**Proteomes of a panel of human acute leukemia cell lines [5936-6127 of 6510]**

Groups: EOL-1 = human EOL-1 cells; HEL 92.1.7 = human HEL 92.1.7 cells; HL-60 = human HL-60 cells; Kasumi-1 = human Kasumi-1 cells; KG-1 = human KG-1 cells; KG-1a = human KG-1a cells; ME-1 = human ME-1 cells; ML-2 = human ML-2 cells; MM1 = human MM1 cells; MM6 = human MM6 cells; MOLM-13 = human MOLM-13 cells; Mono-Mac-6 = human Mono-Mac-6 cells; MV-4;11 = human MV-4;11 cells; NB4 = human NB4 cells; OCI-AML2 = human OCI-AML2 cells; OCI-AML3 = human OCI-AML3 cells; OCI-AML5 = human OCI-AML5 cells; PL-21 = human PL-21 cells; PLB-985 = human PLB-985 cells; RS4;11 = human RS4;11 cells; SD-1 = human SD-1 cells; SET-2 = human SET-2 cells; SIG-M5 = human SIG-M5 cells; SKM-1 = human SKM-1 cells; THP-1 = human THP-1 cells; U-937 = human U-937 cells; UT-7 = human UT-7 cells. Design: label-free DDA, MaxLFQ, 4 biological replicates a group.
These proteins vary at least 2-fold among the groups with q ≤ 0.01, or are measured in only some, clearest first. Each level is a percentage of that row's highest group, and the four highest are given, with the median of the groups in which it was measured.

symbol	accession	description	levels
CAND2	O75155	Cullin-associated NEDD8-dissociated protein 2	THP-1 (100), MM6 (56), Mono-Mac-6 (36), SET-2 (33)
TDRD3	Q9H7E2	Tudor domain-containing protein 3	OCI-AML5 (100), KG-1a (77), ML-2 (73), MV-4;11 (69), median of 25 (49)
LRRC8A	Q8IWT6	Volume-regulated anion channel subunit LRRC8A	HL-60 (100), UT-7 (84), MM6 (82), SKM-1 (78), median of 23 (61)
AHDC1	Q5TGY3	Transcription factor Gibbin	RS4;11 (100), HEL 92.1.7 (87), EOL-1 (84), UT-7 (79), median of 12 (62)
TACC2	O95359	Transforming acidic coiled-coil-containing protein 2	ML-2 (100), UT-7 (97), PL-21 (96), SIG-M5 (92), median of 8 (86)
ZBTB9	Q96C00	Zinc finger and BTB domain-containing protein 9	SKM-1 (100), KG-1 (66), THP-1 (59), PLB-985 (55), median of 14 (48)
MAPK12	P53778	Mitogen-activated protein kinase 12	ME-1 (100), OCI-AML5 (60), MM1 (51), THP-1 (47), median of 10 (44)
WRAP53	Q9BUR4	Telomerase Cajal body protein 1	RS4;11 (100), U-937 (94), UT-7 (92), PL-21 (91), median of 19 (73)
CLEC5A	Q9NY25	C-type lectin domain family 5 member A	OCI-AML2 (100), U-937 (94), HL-60 (61), SIG-M5 (51), median of 6 (51)
L3HYPDH	Q96EM0	Trans-3-hydroxy-L-proline dehydratase	OCI-AML5 (100), KG-1a (91), MM6 (84), MV-4;11 (84), median of 15 (67)
C9orf40	Q8IXQ3	Uncharacterized protein C9orf40	RS4;11 (100), U-937 (81), KG-1a (54), MV-4;11 (53), median of 11 (50)
MED11	Q9P086	Mediator of RNA polymerase II transcription subunit 11	HL-60 (100), NB4 (99), HEL 92.1.7 (98), MV-4;11 (86), median of 17 (72)
TMC6	Q7Z403	Transmembrane channel-like protein 6	SKM-1 (100), OCI-AML3 (77), UT-7 (76), PLB-985 (58), median of 15 (47)
MED27	Q6P2C8	Mediator of RNA polymerase II transcription subunit 27	MM6 (100), RS4;11 (84), OCI-AML3 (83), UT-7 (78), median of 27 (59)
GTF2H1	P32780	General transcription factor IIH subunit 1	HL-60 (100), NB4 (96), OCI-AML3 (88), Mono-Mac-6 (82), median of 26 (64)
IFIT1	P09914	Antiviral innate immune response effector IFIT1	KG-1 (100), KG-1a (83), SET-2 (53), MOLM-13 (46), median of 5 (53)
ANAPC16	Q96DE5	Anaphase-promoting complex subunit 16	UT-7 (100), SET-2 (94), RS4;11 (79), OCI-AML3 (72), median of 20 (62)
YIPF3	Q9GZM5	Protein YIPF3	Mono-Mac-6 (100), SIG-M5 (100), HL-60 (87), SET-2 (75), median of 23 (55)
AKAP11	Q9UKA4	A-kinase anchor protein 11	SD-1 (100), ML-2 (98), SET-2 (89), MM6 (88), median of 21 (65)
TSPAN14	Q8NG11	Tetraspanin-14	SKM-1 (100), HL-60 (98), SIG-M5 (82), PL-21 (59), median of 9 (54)
ADGRG3	Q86Y34	Adhesion G protein-coupled receptor G3	PL-21 (100), RS4;11 (99), U-937 (76), OCI-AML3 (63), median of 5 (76)
RAB11FIP5	Q9BXF6	Rab11 family-interacting protein 5	SKM-1 (100), OCI-AML5 (65), U-937 (56), HEL 92.1.7 (49), median of 5 (56)
MBP	P02686	Myelin basic protein	U-937 (100), MOLM-13 (93), KG-1a (80), NB4 (75), median of 18 (58)
MBOAT2	Q6ZWT7	Membrane-bound glycerophospholipid O-acyltransferase 2	KG-1a (100), HEL 92.1.7 (33), UT-7 (30), PL-21 (29), median of 7 (29)
BLOC1S6	Q9UL45	Biogenesis of lysosome-related organelles complex 1 subunit 6	MM1 (100), ME-1 (78), EOL-1 (69), MM6 (68), median of 12 (46)
SLAMF1	Q13291	Signaling lymphocytic activation molecule	SD-1 (100), UT-7 (19)
METAP1D	Q6UB28	Methionine aminopeptidase 1D, mitochondrial	HEL 92.1.7 (100), ME-1 (70), U-937 (69), OCI-AML3 (63), median of 15 (48)
PRR12	Q9ULL5	Proline-rich protein 12	SET-2 (100), KG-1a (83), OCI-AML3 (80), MV-4;11 (78), median of 23 (71)
IL6R	P08887	Interleukin-6 receptor subunit alpha	OCI-AML5 (100), PL-21 (87), SIG-M5 (56), SKM-1 (50), median of 9 (47)
GPATCH1	Q9BRR8	G patch domain-containing protein 1	THP-1 (100), UT-7 (79), MM6 (63), PL-21 (63), median of 25 (50)
PRMT9	Q6P2P2	Protein arginine N-methyltransferase 9	EOL-1 (100), Kasumi-1 (95), OCI-AML5 (86), HL-60 (84), median of 21 (66)
IFT20	Q8IY31	Intraflagellar transport protein 20 homolog	MM1 (100), Kasumi-1 (29), PLB-985 (27), OCI-AML2 (24)
ALKBH4	Q9NXW9	Alpha-ketoglutarate-dependent dioxygenase alkB homolog 4	NB4 (100), UT-7 (85), SD-1 (84), ME-1 (81), median of 21 (72)
DNAAF2	Q9NVR5	Protein kintoun	MM6 (100), SET-2 (86), OCI-AML5 (83), KG-1a (82), median of 22 (71)
ENPP4	Q9Y6X5	Bis(5'-adenosyl)-triphosphatase ENPP4	KG-1a (100), SET-2 (90), THP-1 (68), SKM-1 (65), median of 11 (65)
TBC1D17	Q9HA65	TBC1 domain family member 17	MV-4;11 (100), MOLM-13 (83), SD-1 (74), MM1 (72), median of 15 (60)
ZNFX1	Q9P2E3	NFX1-type zinc finger-containing protein 1	ML-2 (100), SD-1 (90), OCI-AML3 (85), OCI-AML2 (80), median of 26 (61)
HAUS1	Q96CS2	HAUS augmin-like complex subunit 1	U-937 (100), UT-7 (95), KG-1a (91), PL-21 (88), median of 27 (64)
TWSG1	Q9GZX9	Twisted gastrulation protein homolog 1	U-937 (100), KG-1a (83), Kasumi-1 (81), ME-1 (63), median of 13 (59)
MLLT10	P55197	Protein AF-10	Kasumi-1 (100), HEL 92.1.7 (66), ME-1 (53), UT-7 (53), median of 12 (50)
STARD3NL	O95772	STARD3 N-terminal-like protein	NB4 (100), SD-1 (83), PL-21 (80), OCI-AML5 (69), median of 15 (58)
KPTN	Q9Y664	KICSTOR complex protein kaptin	ME-1 (100), PLB-985 (75), SET-2 (75), PL-21 (72), median of 10 (54)
IFNGR1	P15260	Interferon gamma receptor 1	UT-7 (100), OCI-AML5 (99), MM6 (97), Mono-Mac-6 (96), median of 20 (71)
NEDD8	F8VSA6	NEDD8 ubiquitin like modifier	Mono-Mac-6 (100), MM1 (99), SIG-M5 (96), ME-1 (85), median of 27 (68)
CEP44	Q9C0F1	Centrosomal protein of 44 kDa	HEL 92.1.7 (100), EOL-1 (86), OCI-AML5 (85), MM1 (78), median of 14 (58)
APOBEC3D	Q96AK3	DNA dC->dU-editing enzyme APOBEC-3D	SD-1 (100), HEL 92.1.7 (53), KG-1 (36), KG-1a (27)
RANBP10	Q6VN20	Ran-binding protein 10	SET-2 (100), U-937 (86), PLB-985 (85), MM1 (85), median of 23 (63)
OXLD1	Q5BKU9	Oxidoreductase-like domain-containing protein 1	SD-1 (100), MM6 (86), SKM-1 (83), OCI-AML5 (80), median of 11 (73)
COA3	Q9Y2R0	Cytochrome c oxidase assembly factor 3 homolog, mitochondrial	HL-60 (100), THP-1 (91), Kasumi-1 (87), PLB-985 (81), median of 27 (61)
PDE4DIP	Q5VU43	Myomegalin	OCI-AML3 (100), OCI-AML2 (91), Mono-Mac-6 (87), OCI-AML5 (82), median of 14 (60)
CD19	P15391	B-lymphocyte antigen CD19	RS4;11 (100), SD-1 (40)
GAB2	Q9UQC2	GRB2-associated-binding protein 2	RS4;11 (100), EOL-1 (75), MM1 (75), SET-2 (60), median of 9 (58)
KMT2D	O14686	Histone-lysine N-methyltransferase 2D	SKM-1 (100), OCI-AML2 (60), HEL 92.1.7 (59), MM6 (59), median of 26 (45)
FADS3	Q9Y5Q0	Fatty acid desaturase 3	UT-7 (100), SET-2 (41), HEL 92.1.7 (33)
PEX6	Q13608	Peroxisomal ATPase PEX6	ML-2 (100), OCI-AML3 (75), KG-1 (74), EOL-1 (68), median of 20 (51)
TRAPPC2/TRAPPC2B	P0DI81	Trafficking protein particle complex subunit 2	ML-2 (100), HL-60 (83), SET-2 (65), MV-4;11 (57), median of 13 (51)
GPBP1L1	Q9HC44	Vasculin-like protein 1	SET-2 (100), UT-7 (72), HEL 92.1.7 (71), EOL-1 (69), median of 9 (65)
EPS8	Q12929	Epidermal growth factor receptor kinase substrate 8	SD-1 (100), MM6 (42), OCI-AML5 (35), SET-2 (35), median of 8 (32)
CD7	P09564	T-cell antigen CD7	KG-1a (100), SET-2 (34)
FAM204A	Q9H8W3	Protein FAM204A	PLB-985 (100), Kasumi-1 (40), ML-2 (32), OCI-AML5 (32), median of 6 (32)
CDK7	P50613	Cyclin-dependent kinase 7	NB4 (100), Kasumi-1 (97), HL-60 (96), EOL-1 (95), median of 27 (72)
IL1B	P01584	Interleukin-1 beta	UT-7 (100), SET-2 (66), MM6 (66), KG-1a (64), median of 6 (64)
SP140	Q13342	Nuclear body protein SP140	SD-1 (100), UT-7 (24)
ATP6V0C	P27449	V-type proton ATPase 16 kDa proteolipid subunit c	MM6 (100), MV-4;11 (63), MM1 (47), OCI-AML3 (40), median of 5 (47)
TRAPPC2L	Q9UL33	Trafficking protein particle complex subunit 2-like protein	PL-21 (100), U-937 (84), SIG-M5 (81), EOL-1 (78), median of 25 (65)
PRPF18	Q99633	Pre-mRNA-splicing factor 18	EOL-1 (100), THP-1 (87), KG-1a (80), Kasumi-1 (78), median of 27 (61)
EMSY	Q7Z589	BRCA2-interacting transcriptional repressor EMSY	MM6 (100), SD-1 (99), Mono-Mac-6 (93), UT-7 (86), median of 27 (68)
RINL	Q6ZS11	Ras and Rab interactor-like protein	SET-2 (100), SD-1 (88), HEL 92.1.7 (81), MM1 (79), median of 15 (64)
CSNK1E	P49674	Casein kinase I isoform epsilon	OCI-AML2 (100), PLB-985 (90), OCI-AML3 (80), RS4;11 (66), median of 14 (57)
FBRSL1	Q9HCM7	Fibrosin-1-like protein	NB4 (100), SIG-M5 (67), PLB-985 (64), ME-1 (64), median of 13 (50)
CASK	O14936	Peripheral plasma membrane protein CASK	MM6 (100), SD-1 (84), PL-21 (81), OCI-AML3 (76), median of 12 (69)
SLC30A5	Q8TAD4	Proton-coupled zinc antiporter SLC30A5	ME-1 (100), ML-2 (83), SKM-1 (68), OCI-AML5 (65), median of 14 (51)
SLC25A46	Q96AG3	Mitochondrial outer membrane protein SLC25A46	SD-1 (100), SKM-1 (99), OCI-AML3 (92), RS4;11 (78), median of 20 (59)
SLC30A6	Q6NXT4	Zinc transporter 6	OCI-AML3 (100), ML-2 (88), Mono-Mac-6 (78), MOLM-13 (74), median of 22 (55)
PFKFB2	O60825	6-phosphofructo-2-kinase/fructose-2,6-bisphosphatase 2	HEL 92.1.7 (100), UT-7 (93), SET-2 (57), KG-1 (57), median of 9 (56)
DCTN6	O00399	Dynactin subunit 6	SET-2 (100), MM1 (90), Kasumi-1 (86), RS4;11 (85), median of 27 (66)
SNRPG/SNRPGP15	P62308	Small nuclear ribonucleoprotein G	HEL 92.1.7 (100), HL-60 (89), SET-2 (86), Kasumi-1 (83), median of 27 (57)
CDC26	Q8NHZ8	Anaphase-promoting complex subunit CDC26	SD-1 (100), Mono-Mac-6 (93), UT-7 (83), THP-1 (79), median of 18 (73)
ZKSCAN1	P17029	Zinc finger protein with KRAB and SCAN domains 1	RS4;11 (100), NB4 (87), UT-7 (84), ML-2 (81), median of 25 (54)
TMEM256	Q8N2U0	Transmembrane protein 256	RS4;11 (100), OCI-AML3 (99), Kasumi-1 (54), HL-60 (51), median of 8 (38)
MAGEA1	P43355	Melanoma-associated antigen 1	HEL 92.1.7 (100), SKM-1 (48), SD-1 (39), MM1 (25)
BCOR	Q6W2J9	BCL-6 corepressor	OCI-AML3 (100), MV-4;11 (56), RS4;11 (52), NB4 (49), median of 15 (38)
PAX5	Q02548	Paired box protein Pax-5	RS4;11 (100), SD-1 (40)
GLRX2	Q9NS18	Glutaredoxin-2, mitochondrial	HEL 92.1.7 (100), UT-7 (90), U-937 (85), OCI-AML3 (66), median of 10 (65)
PIAS4	Q8N2W9	E3 SUMO-protein ligase PIAS4	ME-1 (100), OCI-AML5 (86), EOL-1 (65), MV-4;11 (60), median of 22 (47)
CCL5	P13501	C-C motif chemokine 5	MOLM-13 (100), NB4 (64), OCI-AML2 (31)
CASP9	P55211	Caspase-9	RS4;11 (100), MM1 (95), EOL-1 (93), ML-2 (79), median of 18 (62)
FRMPD3	Q5JV73	FERM and PDZ domain-containing protein 3	Mono-Mac-6 (100), ML-2 (90), Kasumi-1 (79), HL-60 (64), median of 6 (64)
ITGB5	P18084	Integrin beta-5	Mono-Mac-6 (100), U-937 (64), MM6 (60), OCI-AML2 (60), median of 8 (53)
INPP5K	Q9BT40	Inositol polyphosphate 5-phosphatase K	ML-2 (100), SET-2 (78), U-937 (75), OCI-AML2 (73), median of 17 (65)
SHANK3	Q9BYB0	SH3 and multiple ankyrin repeat domains protein 3	SET-2 (100), HEL 92.1.7 (69), Kasumi-1 (66), SD-1 (63), median of 8 (63)
SFT2D3	Q587I9	Vesicle transport protein SFT2C	SD-1 (100), MM1 (90), NB4 (77), RS4;11 (71), median of 8 (54)
C1orf162	Q8NEQ5	Transmembrane protein C1orf162	SIG-M5 (100), SKM-1 (98), U-937 (84), Mono-Mac-6 (50), median of 7 (50)
PKN2	Q16513	Serine/threonine-protein kinase N2	HEL 92.1.7 (100), THP-1 (95), OCI-AML5 (94), KG-1a (86), median of 23 (58)
GAS6	Q14393	Growth arrest-specific protein 6	ML-2 (100), MOLM-13 (91), THP-1 (46), MV-4;11 (42), median of 6 (42)
PTAR1	Q7Z6K3	Protein prenyltransferase alpha subunit repeat-containing protein 1	HEL 92.1.7 (100), RS4;11 (75), SET-2 (71), SIG-M5 (62), median of 13 (56)
PIP4P2	Q8N4L2	Type 2 phosphatidylinositol 4,5-bisphosphate 4-phosphatase	SKM-1 (100), PL-21 (78), MM1 (78), OCI-AML2 (77), median of 6 (77)
KAT5	Q92993	Histone acetyltransferase KAT5	ML-2 (100), THP-1 (96), Kasumi-1 (89), RS4;11 (86), median of 21 (63)
MTERF4	Q7Z6M4	Transcription termination factor 4, mitochondrial	PLB-985 (100), HL-60 (99), SD-1 (66), OCI-AML3 (61), median of 9 (50)
FBXO5	Q9UKT4	F-box only protein 5	MM6 (100), RS4;11 (68), U-937 (64), UT-7 (61), median of 7 (61)
CDCA3	Q99618	Cell division cycle-associated protein 3	PL-21 (100), OCI-AML3 (76), UT-7 (72), SD-1 (68), median of 15 (56)
MIB1	Q86YT6	E3 ubiquitin-protein ligase MIB1	SKM-1 (100), U-937 (94), SET-2 (93), OCI-AML3 (69), median of 24 (57)
FBXL8	Q96CD0	F-box/LRR-repeat protein 8	MM1 (100), ME-1 (83), MOLM-13 (33)
PSEN1	P49768	Presenilin-1	THP-1 (100), ML-2 (96), SIG-M5 (95), OCI-AML3 (80), median of 26 (55)
ADPRH	P54922	ADP-ribosylhydrolase ARH1	SD-1 (100), MM1 (73), ML-2 (61), MV-4;11 (59), median of 11 (52)
ANAPC10	Q9UM13	Anaphase-promoting complex subunit 10	UT-7 (100), RS4;11 (82), U-937 (79), HEL 92.1.7 (77), median of 16 (63)
TBCEL	Q5QJ74	Tubulin-specific chaperone cofactor E-like protein	OCI-AML5 (100), SET-2 (87), OCI-AML3 (81), HEL 92.1.7 (73), median of 16 (61)
SCRN3	Q0VDG4	Secernin-3	U-937 (100), MM6 (72), MM1 (70), UT-7 (65), median of 22 (49)
SMIM15	Q7Z3B0	Small integral membrane protein 15	MM1 (100), THP-1 (82), PLB-985 (77), HL-60 (61), median of 15 (49)
CHM	P24386	Rab proteins geranylgeranyltransferase component A 1	Mono-Mac-6 (100), MM1 (63), MM6 (59), SKM-1 (57), median of 10 (48)
CAPN12	Q6ZSI9	Calpain-12	Mono-Mac-6 (100), U-937 (86), PL-21 (78), SD-1 (71), median of 18 (61)
SETMAR	Q53H47	Histone-lysine N-methyltransferase SETMAR	RS4;11 (100), PL-21 (86), THP-1 (85), KG-1 (82), median of 24 (62)
TENT2	Q6PIY7	Poly(A) RNA polymerase GLD2	PLB-985 (100), Kasumi-1 (85), UT-7 (70), HL-60 (65), median of 25 (50)
CDC42BPB	Q9Y5S2	Serine/threonine-protein kinase MRCK beta	SET-2 (100), HEL 92.1.7 (93), UT-7 (92), SD-1 (54), median of 7 (54)
TNFRSF1B	P20333	Tumor necrosis factor receptor superfamily member 1B	PL-21 (100), SIG-M5 (53), MM6 (52), Mono-Mac-6 (51), median of 6 (51)
NOL12	Q9UGY1	Nucleolar protein 12	PLB-985 (100), OCI-AML5 (94), OCI-AML2 (84), KG-1 (72), median of 12 (65)
DHDDS	Q86SQ9	Dehydrodolichyl diphosphate synthase complex subunit DHDDS	UT-7 (100), HL-60 (81), THP-1 (72), PLB-985 (71), median of 14 (50)
H2AC21	Q8IUE6	Histone H2A type 2-B	ML-2 (100), U-937 (86), OCI-AML5 (79), OCI-AML3 (77), median of 22 (60)
B4GALT5	O43286	Beta-1,4-galactosyltransferase 5	PLB-985 (100), MM6 (74), Mono-Mac-6 (74), MM1 (62), median of 9 (61)
TXNDC15	Q96J42	Thioredoxin domain-containing protein 15	MM6 (100), U-937 (99), SD-1 (97), HL-60 (92), median of 23 (63)
ZNF521	Q96K83	Zinc finger protein 521	MM1 (100), MM6 (80), ME-1 (75), SET-2 (70), median of 10 (58)
ANKRD52	Q8NB46	Serine/threonine-protein phosphatase 6 regulatory ankyrin repeat subunit C	SD-1 (100), SIG-M5 (87), U-937 (84), ML-2 (82), median of 19 (66)
SPG7	Q9UQ90	Mitochondrial inner membrane m-AAA protease component paraplegin	Kasumi-1 (100), MV-4;11 (96), SKM-1 (95), OCI-AML3 (93), median of 27 (69)
HAUS5	O94927	HAUS augmin-like complex subunit 5	ML-2 (100), UT-7 (93), HL-60 (86), OCI-AML3 (78), median of 26 (59)
TP53BP2	Q13625	Apoptosis-stimulating of p53 protein 2	KG-1 (100), SKM-1 (76), SET-2 (67), KG-1a (56), median of 15 (42)
CNTRL	Q7Z7A1	Centriolin	RS4;11 (100), SKM-1 (76), KG-1 (75), MV-4;11 (71), median of 25 (56)
PRAF2	O60831	PRA1 family protein 2	PL-21 (100), OCI-AML3 (96), UT-7 (52), HEL 92.1.7 (40), median of 8 (21)
HMBOX1	Q6NT76	Homeobox-containing protein 1	SET-2 (100), Mono-Mac-6 (85), RS4;11 (84), UT-7 (64), median of 10 (48)
R3HCC1	Q9Y3T6	R3H and coiled-coil domain-containing protein 1	MM6 (100), SKM-1 (98), EOL-1 (87), RS4;11 (84), median of 21 (74)
ALOX5	P09917	Polyunsaturated fatty acid 5-lipoxygenase	SKM-1 (100), KG-1 (26)
HSF2	Q03933	Heat shock factor protein 2	RS4;11 (100), PL-21 (63), UT-7 (53), MM6 (38)
STBD1	O95210	Starch-binding domain-containing protein 1	SKM-1 (100), MOLM-13 (59), MV-4;11 (54), OCI-AML2 (50), median of 6 (50)
C2orf76	Q3KRA6	UPF0538 protein C2orf76	Kasumi-1 (100), THP-1 (95), U-937 (79), ME-1 (74), median of 12 (70)
XIAP	P98170	E3 ubiquitin-protein ligase XIAP	RS4;11 (100), U-937 (91), SD-1 (84), OCI-AML3 (68), median of 22 (56)
BPGM	P07738	Bisphosphoglycerate mutase	HL-60 (100), RS4;11 (63), PL-21 (62), SD-1 (50), median of 17 (46)
GFER	P55789	FAD-linked sulfhydryl oxidase ALR	KG-1a (100), OCI-AML3 (82), SD-1 (82), MM1 (79), median of 24 (67)
ADARB1	P78563	Double-stranded RNA-specific editase 1	SET-2 (100), U-937 (67), Mono-Mac-6 (61), HEL 92.1.7 (60), median of 12 (47)
EMC10	Q5UCC4	ER membrane protein complex subunit 10	HL-60 (100), MM6 (98), SET-2 (91), PLB-985 (76), median of 16 (59)
NCR3LG1	Q68D85	Natural cytotoxicity triggering receptor 3 ligand 1	PLB-985 (100), HL-60 (74), U-937 (55), HEL 92.1.7 (51), median of 11 (50)
SMCR8	Q8TEV9	Guanine nucleotide exchange protein SMCR8	MV-4;11 (100), ML-2 (66), PL-21 (59), EOL-1 (57), median of 11 (55)
ARHGEF11	O15085	Rho guanine nucleotide exchange factor 11	SKM-1 (100), OCI-AML3 (58), UT-7 (52), EOL-1 (45), median of 8 (42)
TENT4B	Q8NDF8	Terminal nucleotidyltransferase 4B	OCI-AML5 (100), SD-1 (90), HEL 92.1.7 (78), RS4;11 (76), median of 18 (63)
AZI2	Q9H6S1	5-azacytidine-induced protein 2	PL-21 (100), U-937 (87), SIG-M5 (80), THP-1 (78), median of 8 (77)
SIKE1	Q9BRV8	Suppressor of IKBKE 1	U-937 (100), SKM-1 (93), SIG-M5 (86), THP-1 (85), median of 26 (65)
WDR54	Q9H977	WD repeat-containing protein 54	OCI-AML2 (100), OCI-AML3 (41), ML-2 (39), NB4 (29)
MED19	A0JLT2	Mediator of RNA polymerase II transcription subunit 19	MOLM-13 (100), MV-4;11 (44), NB4 (42), KG-1a (42), median of 12 (31)
ZHX3	Q9H4I2	Zinc fingers and homeoboxes protein 3	OCI-AML3 (100), PL-21 (83), SKM-1 (81), OCI-AML2 (75), median of 14 (65)
RNFT1	Q5M7Z0	E3 ubiquitin-protein ligase RNFT1	Mono-Mac-6 (100), SKM-1 (96), SIG-M5 (82), MM1 (82), median of 11 (64)
OFD1	O75665	Centriole and centriolar satellite protein OFD1	KG-1 (100), RS4;11 (86), SD-1 (80), OCI-AML2 (52), median of 16 (41)
B4GALT3	O60512	Beta-1,4-galactosyltransferase 3	HL-60 (100), MM6 (99), SKM-1 (81), PL-21 (67), median of 12 (50)
BCL7C	Q8WUZ0	B-cell CLL/lymphoma 7 protein family member C	EOL-1 (100), U-937 (82), OCI-AML3 (80), UT-7 (78), median of 19 (57)
CRIPT	Q9P021	Cysteine-rich PDZ-binding protein	NB4 (100), PLB-985 (62), OCI-AML3 (56), SET-2 (52), median of 14 (43)
KANSL3	Q9P2N6	KAT8 regulatory NSL complex subunit 3	KG-1a (100), THP-1 (88), RS4;11 (85), EOL-1 (82), median of 25 (64)
GPN3	Q9UHW5	GPN-loop GTPase 3	SET-2 (100), U-937 (94), THP-1 (86), Kasumi-1 (83), median of 22 (63)
HEPH	Q9BQS7	Hephaestin	SET-2 (100), KG-1 (38)
ALKBH7	Q9BT30	Alpha-ketoglutarate-dependent dioxygenase alkB homolog 7, mitochondrial	UT-7 (100), RS4;11 (52), MM6 (44), KG-1a (43), median of 5 (44)
DSG2	Q14126	Desmoglein-2	KG-1a (100), SKM-1 (78), SD-1 (71), THP-1 (54), median of 6 (54)
EPHB4	P54760	Ephrin type-B receptor 4	UT-7 (100), U-937 (32)
PIBF1	Q8WXW3	Progesterone-induced-blocking factor 1	U-937 (100), MM6 (78), UT-7 (74), HL-60 (69), median of 18 (57)
RAVER2	Q9HCJ3	Ribonucleoprotein PTB-binding 2	KG-1a (100), KG-1 (98), SKM-1 (87), ME-1 (79), median of 11 (76)
HYCC1	Q9BYI3	Hyccin	RS4;11 (100), Kasumi-1 (94), KG-1 (83), PL-21 (61), median of 13 (37)
TSC1	Q92574	Hamartin	KG-1a (100), SKM-1 (95), THP-1 (92), SET-2 (85), median of 14 (70)
RECQL5	O94762	ATP-dependent DNA helicase Q5	OCI-AML3 (100), SD-1 (90), ME-1 (77), SIG-M5 (71), median of 23 (51)
ABL2	P42684	Tyrosine-protein kinase ABL2	KG-1 (100), HEL 92.1.7 (75), OCI-AML2 (63), UT-7 (62), median of 15 (56)
SESN1	Q9Y6P5	Sestrin-1	EOL-1 (100), SET-2 (76), MM1 (71), MM6 (68), median of 9 (66)
MT-ATP6	P00846	ATP synthase F(0) complex subunit a	HL-60 (100), SIG-M5 (56), Kasumi-1 (53), THP-1 (52), median of 9 (49)
BBX	Q8WY36	HMG box transcription factor BBX	SET-2 (100), MV-4;11 (98), RS4;11 (94), HEL 92.1.7 (93), median of 12 (74)
PSMG4	Q5JS54	Proteasome assembly chaperone 4	MM6 (100), SKM-1 (88), SD-1 (85), MM1 (72), median of 25 (63)
NFKBIA	P25963	NF-kappa-B inhibitor alpha	MM6 (100), RS4;11 (93), EOL-1 (89), ME-1 (77), median of 12 (60)
ULK3	Q6PHR2	Serine/threonine-protein kinase ULK3	SET-2 (100), OCI-AML5 (93), KG-1a (72), HEL 92.1.7 (72), median of 20 (54)
LYRM2	Q9NU23	LYR motif-containing protein 2	ME-1 (100), OCI-AML2 (95), MM6 (70), SET-2 (67), median of 7 (67)
ACAD10	Q6JQN1	Acyl-CoA dehydrogenase family member 10	MOLM-13 (100), ME-1 (100), HL-60 (86), SIG-M5 (76), median of 19 (42)
CHCHD1	Q96BP2	Small ribosomal subunit protein mS37	HL-60 (100), OCI-AML2 (98), EOL-1 (97), SIG-M5 (94), median of 24 (68)
TM7SF2	O76062	Delta(14)-sterol reductase TM7SF2	Kasumi-1 (100), MM1 (71), ME-1 (41), MM6 (38)
STX11	O75558	Syntaxin-11	PL-21 (100), SD-1 (100), U-937 (49), SKM-1 (46), median of 6 (46)
MED4	Q9NPJ6	Mediator of RNA polymerase II transcription subunit 4	SET-2 (100), EOL-1 (82), PL-21 (78), SD-1 (76), median of 27 (61)
ARHGEF12	Q9NZN5	Rho guanine nucleotide exchange factor 12	SET-2 (100), HEL 92.1.7 (62), SD-1 (53), RS4;11 (37), median of 5 (53)
IP6K1	Q92551	Inositol hexakisphosphate kinase 1	SET-2 (100), KG-1 (90), KG-1a (74), HEL 92.1.7 (72), median of 20 (62)
ANKRD39	Q53RE8	Ankyrin repeat domain-containing protein 39	SKM-1 (100), NB4 (82), SD-1 (82), SIG-M5 (78), median of 18 (61)
HAUS7	Q99871	HAUS augmin-like complex subunit 7	UT-7 (100), KG-1 (88), NB4 (82), KG-1a (79), median of 15 (63)
DENND2D	Q9H6A0	DENN domain-containing protein 2D	SD-1 (100), U-937 (34)
POLE2	P56282	DNA polymerase epsilon subunit 2	HL-60 (100), KG-1a (85), ML-2 (79), PLB-985 (78), median of 16 (65)
PLXNC1	O60486	Plexin-C1	RS4;11 (100), UT-7 (39)
NFATC1	O95644	Nuclear factor of activated T-cells, cytoplasmic 1	ML-2 (100), OCI-AML5 (64), MOLM-13 (52), EOL-1 (48), median of 10 (41)
ATG101	Q9BSB4	Autophagy-related protein 101	ML-2 (100), NB4 (84), MV-4;11 (80), RS4;11 (78), median of 20 (62)
FCRLA	Q7L513	Fc receptor-like A	RS4;11 (100), SD-1 (44)
TMEM120A	Q9BXJ8	Transmembrane protein 120A	SKM-1 (100), RS4;11 (84), MM6 (84), MOLM-13 (77), median of 12 (66)
KANSL2	Q9H9L4	KAT8 regulatory NSL complex subunit 2	THP-1 (100), ML-2 (100), RS4;11 (87), ME-1 (84), median of 18 (64)
LIAT1	Q6ZQX7	Protein LIAT1	MV-4;11 (100), OCI-AML5 (97), SIG-M5 (59), NB4 (53), median of 8 (52)
RFXAP	O00287	Regulatory factor X-associated protein	PL-21 (100), SD-1 (71), ML-2 (63), HEL 92.1.7 (60), median of 12 (51)
SIK3	Q9Y2K2	Serine/threonine-protein kinase SIK3	SD-1 (100), HEL 92.1.7 (94), ME-1 (88), SKM-1 (76), median of 11 (70)
OCC1	Q8TAD7	Overexpressed in colon carcinoma 1 protein	NB4 (100), KG-1a (41), KG-1 (35)